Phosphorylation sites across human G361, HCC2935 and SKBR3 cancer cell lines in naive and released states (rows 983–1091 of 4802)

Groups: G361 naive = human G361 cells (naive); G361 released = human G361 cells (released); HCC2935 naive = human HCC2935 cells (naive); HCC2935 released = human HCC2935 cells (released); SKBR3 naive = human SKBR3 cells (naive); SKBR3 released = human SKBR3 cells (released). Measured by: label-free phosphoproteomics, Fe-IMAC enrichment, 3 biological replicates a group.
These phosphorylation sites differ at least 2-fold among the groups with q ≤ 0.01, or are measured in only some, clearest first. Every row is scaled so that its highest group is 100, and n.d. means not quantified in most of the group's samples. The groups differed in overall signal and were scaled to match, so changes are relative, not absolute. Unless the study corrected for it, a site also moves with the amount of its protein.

CHD1 S1689 (Chromodomain-helicase-DNA-binding protein 1) [O14646]: G361 naive = 61, G361 released = 100, HCC2935 naive = 32, HCC2935 released = 26, SKBR3 naive = 16, SKBR3 released = 17; BNIP3L S166 (BCL2/adenovirus E1B 19 kDa protein-interacting protein 3-like) [O60238]: G361 naive = 64, G361 released = 100, HCC2935 naive = 38, HCC2935 released = 58, SKBR3 naive = 13, SKBR3 released = n.d.; ARHGEF40 S262 (Rho guanine nucleotide exchange factor 40) [Q8TER5]: G361 naive = 100, G361 released = 93, HCC2935 naive = 17, HCC2935 released = 26, SKBR3 naive = n.d., SKBR3 released = n.d.; SGPP1 S112 (Sphingosine-1-phosphate phosphatase 1) [Q9BX95]: G361 naive = 27, G361 released = 22, HCC2935 naive = 64, HCC2935 released = 86, SKBR3 naive = 86, SKBR3 released = 100; SZRD1 S39 (SUZ RNA-binding domain-containing) [Q7Z422]: G361 naive = 100, G361 released = 66, HCC2935 naive = 50, HCC2935 released = 14, SKBR3 naive = 9, SKBR3 released = 4; SNX2 S185 (Sorting nexin-2) [O60749]: G361 naive = 14, G361 released = 13, HCC2935 naive = 13, HCC2935 released = n.d., SKBR3 naive = 72, SKBR3 released = 100; KCTD3 S664 (BTB/POZ domain-containing protein KCTD3) [Q9Y597]: G361 naive = 13, G361 released = 12, HCC2935 naive = n.d., HCC2935 released = 37, SKBR3 naive = 100, SKBR3 released = 74; RRM2 T33 (Ribonucleoside-diphosphate reductase subunit M2) [P31350]: G361 naive = 12, G361 released = n.d., HCC2935 naive = 100, HCC2935 released = n.d., SKBR3 naive = 57, SKBR3 released = 57; TTC7B S160 (Tetratricopeptide repeat protein 7B) [Q86TV6]: G361 naive = n.d., G361 released = 100, HCC2935 naive = 32, HCC2935 released = 47, SKBR3 naive = 10, SKBR3 released = 10; CRACDL S609 (CRACD-like protein) [Q6NV74]: G361 naive = n.d., G361 released = n.d., HCC2935 naive = 10, HCC2935 released = n.d., SKBR3 naive = 71, SKBR3 released = 100; TLE3 S267 (Transducin-like enhancer protein 3) [Q04726]: G361 naive = n.d., G361 released = 22, HCC2935 naive = 100, HCC2935 released = 85, SKBR3 naive = 80, SKBR3 released = 75; MELK S505 (Maternal embryonic leucine zipper kinase) [Q14680]: G361 naive = 21, G361 released = 23, HCC2935 naive = 80, HCC2935 released = 88, SKBR3 naive = 100, SKBR3 released = 84.
MIDEAS S461 (Mitotic deacetylase-associated SANT domain protein) [Q6PJG2]: G361 naive = 27, G361 released = 20, HCC2935 naive = 24, HCC2935 released = 23, SKBR3 naive = 100, SKBR3 released = 93; TTC33 S197 (Tetratricopeptide repeat protein 33) [Q6PID6]: G361 naive = 100, G361 released = 96, HCC2935 naive = 59, HCC2935 released = 79, SKBR3 naive = 21, SKBR3 released = 28; F2RL1 S384 (Proteinase-activated receptor 2) [P55085]: G361 naive = n.d., G361 released = n.d., HCC2935 naive = 52, HCC2935 released = 100, SKBR3 naive = n.d., SKBR3 released = 12; MARCKSL1 T85 (MARCKS-related protein) [P49006]: G361 naive = 93, G361 released = 100, HCC2935 naive = 38, HCC2935 released = 22, SKBR3 naive = 23, SKBR3 released = 28; DCLK1 S307 (Serine/threonine-protein kinase DCLK1) [O15075]: G361 naive = 40, G361 released = 100, HCC2935 naive = n.d., HCC2935 released = 5, SKBR3 naive = n.d., SKBR3 released = n.d.; NCKAP5L T1235 (Nck-associated protein 5-like) [Q9HCH0]: G361 naive = 98, G361 released = 100, HCC2935 naive = n.d., HCC2935 released = n.d., SKBR3 naive = 15, SKBR3 released = n.d.; CADPS2 S65 (Calcium-dependent secretion activator 2) [Q86UW7]: G361 naive = n.d., G361 released = n.d., HCC2935 naive = 100, HCC2935 released = 80, SKBR3 naive = n.d., SKBR3 released = 9; MAP1B T1282 (Microtubule-associated protein 1B) [P46821]: G361 naive = 20, G361 released = 17, HCC2935 naive = 100, HCC2935 released = 91, SKBR3 naive = n.d., SKBR3 released = n.d.; SNRNP70 S410 (U1 small nuclear ribonucleoprotein 70 kDa) [P08621]: G361 naive = 100, G361 released = 97, HCC2935 naive = 73, HCC2935 released = 78, SKBR3 naive = 25, SKBR3 released = 26; ILKAP S13 (Integrin-linked kinase-associated serine/threonine phosphatase 2C) [Q9H0C8]: G361 naive = 100, G361 released = 75, HCC2935 naive = 26, HCC2935 released = 18, SKBR3 naive = 17, SKBR3 released = 22; STK10 S438 (Serine/threonine-protein kinase 10) [O94804]: G361 naive = 78, G361 released = 100, HCC2935 naive = 27, HCC2935 released = 24, SKBR3 naive = 50, SKBR3 released = 50; H1-5 T11 (Histone H1.5) [P16401]: G361 naive = 9, G361 released = 8, HCC2935 naive = 4, HCC2935 released = 3, SKBR3 naive = 100, SKBR3 released = 93.
MARK2 S535 (Serine/threonine-protein kinase MARK2) [Q7KZI7]: G361 naive = 24, G361 released = 22, HCC2935 naive = 60, HCC2935 released = 67, SKBR3 naive = 100, SKBR3 released = 85; MELK S529 (Maternal embryonic leucine zipper kinase) [Q14680]: G361 naive = 22, G361 released = 22, HCC2935 naive = 100, HCC2935 released = 95, SKBR3 naive = 90, SKBR3 released = 90; NHSL3 S93 and/or S96 (NHS-like protein 3) [Q9P206]: G361 naive = 13, G361 released = 12, HCC2935 naive = 38, HCC2935 released = n.d., SKBR3 naive = 100, SKBR3 released = 65; OSBPL11 S189 (Oxysterol-binding protein-related protein 11) [Q9BXB4]: G361 naive = n.d., G361 released = 11, HCC2935 naive = 4, HCC2935 released = 18, SKBR3 naive = 64, SKBR3 released = 100; MAP2 S1782 (Microtubule-associated protein 2) [P11137]: G361 naive = 13, G361 released = 10, HCC2935 naive = 62, HCC2935 released = 100, SKBR3 naive = n.d., SKBR3 released = n.d.; PRKCD S645 (Protein kinase C delta type) [Q05655]: G361 naive = 60, G361 released = 64, HCC2935 naive = 20, HCC2935 released = 20, SKBR3 naive = 100, SKBR3 released = 77; FAM83H S892 (Protein FAM83H) [Q6ZRV2]: G361 naive = 26, G361 released = 21, HCC2935 naive = 94, HCC2935 released = 100, SKBR3 naive = 51, SKBR3 released = 86; MYO9B S1261 (Unconventional myosin-IXb) [Q13459]: G361 naive = 100, G361 released = 81, HCC2935 naive = n.d., HCC2935 released = 10, SKBR3 naive = n.d., SKBR3 released = n.d.; C1orf21 S115 (Uncharacterized protein C1orf21) [Q9H246]: G361 naive = 83, G361 released = 100, HCC2935 naive = 97, HCC2935 released = 85, SKBR3 naive = n.d., SKBR3 released = 12; TBC1D10B T148 (TBC1 domain family member 10B) [Q4KMP7]: G361 naive = 100, G361 released = 59, HCC2935 naive = 62, HCC2935 released = 54, SKBR3 naive = 20, SKBR3 released = 24; NOP14 S96 (Nucleolar protein 14) [P78316]: G361 naive = 40, G361 released = 46, HCC2935 naive = 27, HCC2935 released = 21, SKBR3 naive = 100, SKBR3 released = 96; S100A16 S2 (Protein S100-A16) [Q96FQ6]: G361 naive = n.d., G361 released = n.d., HCC2935 naive = 17, HCC2935 released = 9, SKBR3 naive = 35, SKBR3 released = 100.
KTN1 T153 (Kinectin) [Q86UP2]: G361 naive = n.d., G361 released = n.d., HCC2935 naive = 86, HCC2935 released = 100, SKBR3 naive = 22, SKBR3 released = 20; IRF2BPL S657 (Probable E3 ubiquitin-protein ligase IRF2BPL) [Q9H1B7]: G361 naive = 15, G361 released = 11, HCC2935 naive = 100, HCC2935 released = 44, SKBR3 naive = 15, SKBR3 released = 13; EHBP1 T694 (EH domain-binding protein 1) [Q8NDI1]: G361 naive = 24, G361 released = 14, HCC2935 naive = 45, HCC2935 released = 52, SKBR3 naive = 84, SKBR3 released = 100; TACC2 S137 (Transforming acidic coiled-coil-containing protein 2) [O95359]: G361 naive = n.d., G361 released = n.d., HCC2935 naive = 11, HCC2935 released = n.d., SKBR3 naive = 84, SKBR3 released = 100; SERBP1 S330 (SERPINE1 mRNA-binding protein 1) [Q8NC51]: G361 naive = 15, G361 released = n.d., HCC2935 naive = 7, HCC2935 released = 9, SKBR3 naive = 100, SKBR3 released = 96; UTP20 T1741 (Small subunit processome component 20 homolog) [O75691]: G361 naive = 100, G361 released = 89, HCC2935 naive = 21, HCC2935 released = 18, SKBR3 naive = 47, SKBR3 released = n.d.; FAM83G S356 (Protein FAM83G) [A6ND36]: G361 naive = 21, G361 released = 21, HCC2935 naive = 89, HCC2935 released = 100, SKBR3 naive = 33, SKBR3 released = 36; DLGAP4 T915 (Disks large-associated protein 4) [Q9Y2H0]: G361 naive = 18, G361 released = 23, HCC2935 naive = 86, HCC2935 released = 75, SKBR3 naive = 89, SKBR3 released = 100; RBL1 T369 (Retinoblastoma-like protein 1) [P28749]: G361 naive = 23, G361 released = 19, HCC2935 naive = 95, HCC2935 released = 79, SKBR3 naive = 81, SKBR3 released = 100; ESF1 S153 (ESF1 homolog) [Q9H501]: G361 naive = 52, G361 released = 68, HCC2935 naive = 23, HCC2935 released = 17, SKBR3 naive = 92, SKBR3 released = 100; BIN1 S331 (Myc box-dependent-interacting protein 1) [O00499]: G361 naive = 16, G361 released = 16, HCC2935 naive = 100, HCC2935 released = 48, SKBR3 naive = n.d., SKBR3 released = 8; PHLDB1 S470 (Pleckstrin homology-like domain family B member 1) [Q86UU1]: G361 naive = 97, G361 released = 73, HCC2935 naive = 100, HCC2935 released = 83, SKBR3 naive = 15, SKBR3 released = n.d..
MYO9A S1258 (Unconventional myosin-IXa) [B2RTY4]: G361 naive = 19, G361 released = n.d., HCC2935 naive = 79, HCC2935 released = 100, SKBR3 naive = 54, SKBR3 released = 46; MPHOSPH8 S371 (M-phase phosphoprotein 8) [Q99549]: G361 naive = 56, G361 released = 100, HCC2935 naive = n.d., HCC2935 released = 13, SKBR3 naive = 20, SKBR3 released = 15; MIA2 S1130 (Melanoma inhibitory activity protein 2) [Q96PC5]: G361 naive = 8, G361 released = 7, HCC2935 naive = 45, HCC2935 released = n.d., SKBR3 naive = 100, SKBR3 released = 42; ACTN4/ACTN1/ACTN2/… S159 (Alpha-actinin-4) [O43707]: G361 naive = 21, G361 released = 17, HCC2935 naive = 100, HCC2935 released = 86, SKBR3 naive = 22, SKBR3 released = 45; RASAL2 T620 (Ras GTPase-activating protein nGAP) [Q9UJF2]: G361 naive = 33, G361 released = 31, HCC2935 naive = 47, HCC2935 released = 100, SKBR3 naive = 26, SKBR3 released = 23; NIBAN2 S692 (Protein Niban 2) [Q96TA1]: G361 naive = 15, G361 released = 12, HCC2935 naive = 91, HCC2935 released = 100, SKBR3 naive = 57, SKBR3 released = 38; LRCH4 S521 (Leucine-rich repeat and calponin homology domain-containing protein 4) [O75427]: G361 naive = 82, G361 released = 65, HCC2935 naive = 17, HCC2935 released = 16, SKBR3 naive = 100, SKBR3 released = 80; MEF2D S231 (Myocyte-specific enhancer factor 2D) [Q14814]: G361 naive = 100, G361 released = 88, HCC2935 naive = 18, HCC2935 released = 19, SKBR3 naive = 33, SKBR3 released = 37; DENND4C S1099 (DENN domain-containing protein 4C) [Q5VZ89]: G361 naive = n.d., G361 released = 11, HCC2935 naive = 34, HCC2935 released = n.d., SKBR3 naive = 68, SKBR3 released = 100; MAP3K11 S748 (Mitogen-activated protein kinase kinase kinase 11) [Q16584]: G361 naive = 88, G361 released = 100, HCC2935 naive = 34, HCC2935 released = n.d., SKBR3 naive = 18, SKBR3 released = 21; MICALL1 S578 (MICAL-like protein 1) [Q8N3F8]: G361 naive = 100, G361 released = 76, HCC2935 naive = 26, HCC2935 released = 23, SKBR3 naive = 66, SKBR3 released = 43; ATP2B4 T1181 (Plasma membrane calcium-transporting ATPase 4) [P23634]: G361 naive = 16, G361 released = n.d., HCC2935 naive = 39, HCC2935 released = 100, SKBR3 naive = 13, SKBR3 released = 6.
MYO18A S2043 (Unconventional myosin-XVIIIa) [Q92614]: G361 naive = 12, G361 released = 17, HCC2935 naive = 13, HCC2935 released = 26, SKBR3 naive = 100, SKBR3 released = 65; SIPA1L1 S1585 (Signal-induced proliferation-associated 1-like protein 1) [O43166]: G361 naive = 33, G361 released = 20, HCC2935 naive = 100, HCC2935 released = 83, SKBR3 naive = 36, SKBR3 released = 52; MAP2 S1653 (Microtubule-associated protein 2) [P11137]: G361 naive = n.d., G361 released = 9, HCC2935 naive = 99, HCC2935 released = 100, SKBR3 naive = n.d., SKBR3 released = n.d.; KDM2A S692 (Lysine-specific demethylase 2A) [Q9Y2K7]: G361 naive = n.d., G361 released = 12, HCC2935 naive = 58, HCC2935 released = 39, SKBR3 naive = 100, SKBR3 released = 98; MAP4 S358 (Microtubule-associated protein 4) [P27816]: G361 naive = 90, G361 released = 100, HCC2935 naive = 26, HCC2935 released = 17, SKBR3 naive = 22, SKBR3 released = 25; BRAT1 S742 (Integrator complex assembly factor BRAT1) [Q6PJG6]: G361 naive = 100, G361 released = 94, HCC2935 naive = 42, HCC2935 released = 47, SKBR3 naive = 24, SKBR3 released = 38; PIKFYVE S1754 (1-phosphatidylinositol 3-phosphate 5-kinase) [Q9Y2I7]: G361 naive = 95, G361 released = 100, HCC2935 naive = 27, HCC2935 released = 28, SKBR3 naive = 23, SKBR3 released = 21; XPC S94 (DNA repair protein complementing XP-C cells) [Q01831]: G361 naive = 100, G361 released = 84, HCC2935 naive = n.d., HCC2935 released = 14, SKBR3 naive = 53, SKBR3 released = 49; NUMBL S263 (Numb-like protein) [Q9Y6R0]: G361 naive = n.d., G361 released = 100, HCC2935 naive = 12, HCC2935 released = n.d., SKBR3 naive = n.d., SKBR3 released = n.d.; RAB3IL1 S179 (Guanine nucleotide exchange factor for Rab-3A) [Q8TBN0]: G361 naive = 99, G361 released = 100, HCC2935 naive = 35, HCC2935 released = 33, SKBR3 naive = 14, SKBR3 released = n.d.; LARP4B S498 (La-related protein 4B) [Q92615]: G361 naive = 27, G361 released = 26, HCC2935 naive = 34, HCC2935 released = 44, SKBR3 naive = 66, SKBR3 released = 100; SUCO S1226 (SUN domain-containing ossification factor) [Q9UBS9]: G361 naive = 15, G361 released = 14, HCC2935 naive = 69, HCC2935 released = 100, SKBR3 naive = 66, SKBR3 released = 66.
LLGL2/LLGL1 S653 (LLGL scribble cell polarity complex component 2) [Q6P1M3]: G361 naive = 25, G361 released = 20, HCC2935 naive = 30, HCC2935 released = 36, SKBR3 naive = 97, SKBR3 released = 100; WDR44 S96 (WD repeat-containing protein 44) [Q5JSH3]: G361 naive = 31, G361 released = 20, HCC2935 naive = 100, HCC2935 released = 90, SKBR3 naive = 26, SKBR3 released = 19; AHNAK T158 (Neuroblast differentiation-associated protein AHNAK) [Q09666]: G361 naive = 19, G361 released = 12, HCC2935 naive = n.d., HCC2935 released = n.d., SKBR3 naive = 87, SKBR3 released = 100; PRKD3/PRKD1 S391 (Serine/threonine-protein kinase D3) [O94806]: G361 naive = n.d., G361 released = 100, HCC2935 naive = 78, HCC2935 released = n.d., SKBR3 naive = 19, SKBR3 released = 15; WNK1 S174 (Serine/threonine-protein kinase WNK1) [Q9H4A3]: G361 naive = 90, G361 released = 100, HCC2935 naive = 33, HCC2935 released = 29, SKBR3 naive = n.d., SKBR3 released = 17; CEP170B S853 (Centrosomal protein of 170 kDa protein B) [Q9Y4F5]: G361 naive = 33, G361 released = 26, HCC2935 naive = 65, HCC2935 released = 100, SKBR3 naive = 17, SKBR3 released = 15; GPRIN1 S615 (G protein-regulated inducer of neurite outgrowth 1) [Q7Z2K8]: G361 naive = 87, G361 released = 100, HCC2935 naive = 100, HCC2935 released = 89, SKBR3 naive = 16, SKBR3 released = n.d.; SIPA1L1 S1632 (Signal-induced proliferation-associated 1-like protein 1) [O43166]: G361 naive = 14, G361 released = n.d., HCC2935 naive = n.d., HCC2935 released = n.d., SKBR3 naive = 61, SKBR3 released = 100; BAIAP2 S366 (BAR/IMD domain-containing adapter protein 2) [Q9UQB8]: G361 naive = 27, G361 released = 26, HCC2935 naive = 31, HCC2935 released = 41, SKBR3 naive = 92, SKBR3 released = 100; PLEKHA5 S161 (Pleckstrin homology domain-containing family A member 5) [Q9HAU0]: G361 naive = 53, G361 released = 100, HCC2935 naive = 8, HCC2935 released = 8, SKBR3 naive = n.d., SKBR3 released = n.d.; ELP1 S471 (Elongator complex protein 1) [O95163]: G361 naive = 100, G361 released = 82, HCC2935 naive = n.d., HCC2935 released = n.d., SKBR3 naive = 20, SKBR3 released = 14; PRRC2A S1219 (Protein PRRC2A) [P48634]: G361 naive = 100, G361 released = 99, HCC2935 naive = 81, HCC2935 released = 87, SKBR3 naive = 33, SKBR3 released = 26.
MICAL2 S515 ([F-actin]-monooxygenase MICAL2) [O94851]: G361 naive = 6, G361 released = 10, HCC2935 naive = 26, HCC2935 released = 41, SKBR3 naive = 100, SKBR3 released = 90; MAP1B T1932 (Microtubule-associated protein 1B) [P46821]: G361 naive = 13, G361 released = 12, HCC2935 naive = 100, HCC2935 released = 100, SKBR3 naive = n.d., SKBR3 released = n.d.; GIGYF1 S157 (GRB10-interacting GYF protein 1) [O75420]: G361 naive = 81, G361 released = 100, HCC2935 naive = 20, HCC2935 released = 17, SKBR3 naive = 41, SKBR3 released = 39; DTX3L S202 (E3 ubiquitin-protein ligase DTX3L) [Q8TDB6]: G361 naive = 16, G361 released = 16, HCC2935 naive = 100, HCC2935 released = n.d., SKBR3 naive = n.d., SKBR3 released = n.d.; FARP2 S439 (FERM, ARHGEF and pleckstrin domain-containing protein 2) [O94887]: G361 naive = 98, G361 released = 100, HCC2935 naive = 30, HCC2935 released = 26, SKBR3 naive = 18, SKBR3 released = 15; HEATR6 S643 (HEAT repeat-containing protein 6) [Q6AI08]: G361 naive = 100, G361 released = 100, HCC2935 naive = 59, HCC2935 released = n.d., SKBR3 naive = 18, SKBR3 released = 14; CTNND1 S244 (Catenin delta-1) [O60716]: G361 naive = n.d., G361 released = n.d., HCC2935 naive = 99, HCC2935 released = 100, SKBR3 naive = 22, SKBR3 released = 17; KANK2 S375 (KN motif and ankyrin repeat domain-containing protein 2) [Q63ZY3]: G361 naive = 100, G361 released = 65, HCC2935 naive = 49, HCC2935 released = 70, SKBR3 naive = 16, SKBR3 released = 23; KRI1 S628 (Protein KRI1 homolog) [Q8N9T8]: G361 naive = 85, G361 released = 100, HCC2935 naive = n.d., HCC2935 released = n.d., SKBR3 naive = 17, SKBR3 released = 13; CAMKK2 S100 (Calcium/calmodulin-dependent protein kinase kinase 2) [Q96RR4]: G361 naive = 28, G361 released = 47, HCC2935 naive = 8, HCC2935 released = 16, SKBR3 naive = n.d., SKBR3 released = 100; AGAP3 S538 (Arf-GAP with GTPase, ANK repeat and PH domain-containing protein 3) [Q96P47]: G361 naive = 94, G361 released = 100, HCC2935 naive = n.d., HCC2935 released = 14, SKBR3 naive = n.d., SKBR3 released = n.d.; TJP1 S968 (Tight junction protein 1) [Q07157]: G361 naive = n.d., G361 released = n.d., HCC2935 naive = 91, HCC2935 released = 100, SKBR3 naive = 23, SKBR3 released = 20.
C1orf226 S223 (Uncharacterized protein C1orf226) [A1L170]: G361 naive = 48, G361 released = 33, HCC2935 naive = 92, HCC2935 released = 100, SKBR3 naive = 14, SKBR3 released = n.d.; FAM83H S881 (Protein FAM83H) [Q6ZRV2]: G361 naive = 29, G361 released = 25, HCC2935 naive = 100, HCC2935 released = 100, SKBR3 naive = 74, SKBR3 released = 89; SYDE2 S622 (Rho GTPase-activating protein SYDE2) [Q5VT97]: G361 naive = n.d., G361 released = n.d., HCC2935 naive = n.d., HCC2935 released = 15, SKBR3 naive = 100, SKBR3 released = 83; MYO18A S2041 (Unconventional myosin-XVIIIa) [Q92614]: G361 naive = 16, G361 released = 16, HCC2935 naive = 16, HCC2935 released = 15, SKBR3 naive = 100, SKBR3 released = 55; TP53BP1 S525 (TP53-binding protein 1) [Q12888]: G361 naive = 95, G361 released = 100, HCC2935 naive = 30, HCC2935 released = 77, SKBR3 naive = 21, SKBR3 released = 13; AHNAK S212 (Neuroblast differentiation-associated protein AHNAK) [Q09666]: G361 naive = 21, G361 released = 14, HCC2935 naive = 73, HCC2935 released = 71, SKBR3 naive = n.d., SKBR3 released = 100; LMO7 S276 (LIM domain only protein 7) [Q8WWI1]: G361 naive = 69, G361 released = 72, HCC2935 naive = 100, HCC2935 released = n.d., SKBR3 naive = 14, SKBR3 released = n.d.; PARD6G S4 (Partitioning defective 6 homolog gamma) [Q9BYG4]: G361 naive = 100, G361 released = 89, HCC2935 naive = 16, HCC2935 released = 13, SKBR3 naive = n.d., SKBR3 released = n.d.; CDR2L T154 (Cerebellar degeneration-related protein 2-like) [Q86X02]: G361 naive = 15, G361 released = 15, HCC2935 naive = n.d., HCC2935 released = 44, SKBR3 naive = 88, SKBR3 released = 100; AHNAK S539 (Neuroblast differentiation-associated protein AHNAK) [Q09666]: G361 naive = n.d., G361 released = n.d., HCC2935 naive = 12, HCC2935 released = 10, SKBR3 naive = 65, SKBR3 released = 100; FARP1 T24 (FERM, ARHGEF and pleckstrin domain-containing protein 1) [Q9Y4F1]: G361 naive = 100, G361 released = 95, HCC2935 naive = 77, HCC2935 released = 78, SKBR3 naive = 30, SKBR3 released = 21; RHBDF2 S90 (Inactive rhomboid protein 2) [Q6PJF5]: G361 naive = 19, G361 released = 12, HCC2935 naive = 31, HCC2935 released = n.d., SKBR3 naive = 92, SKBR3 released = 100.
CCM2 S384 (Cerebral cavernous malformations 2 protein) [Q9BSQ5]: G361 naive = 99, G361 released = 88, HCC2935 naive = 87, HCC2935 released = 100, SKBR3 naive = 29, SKBR3 released = 27.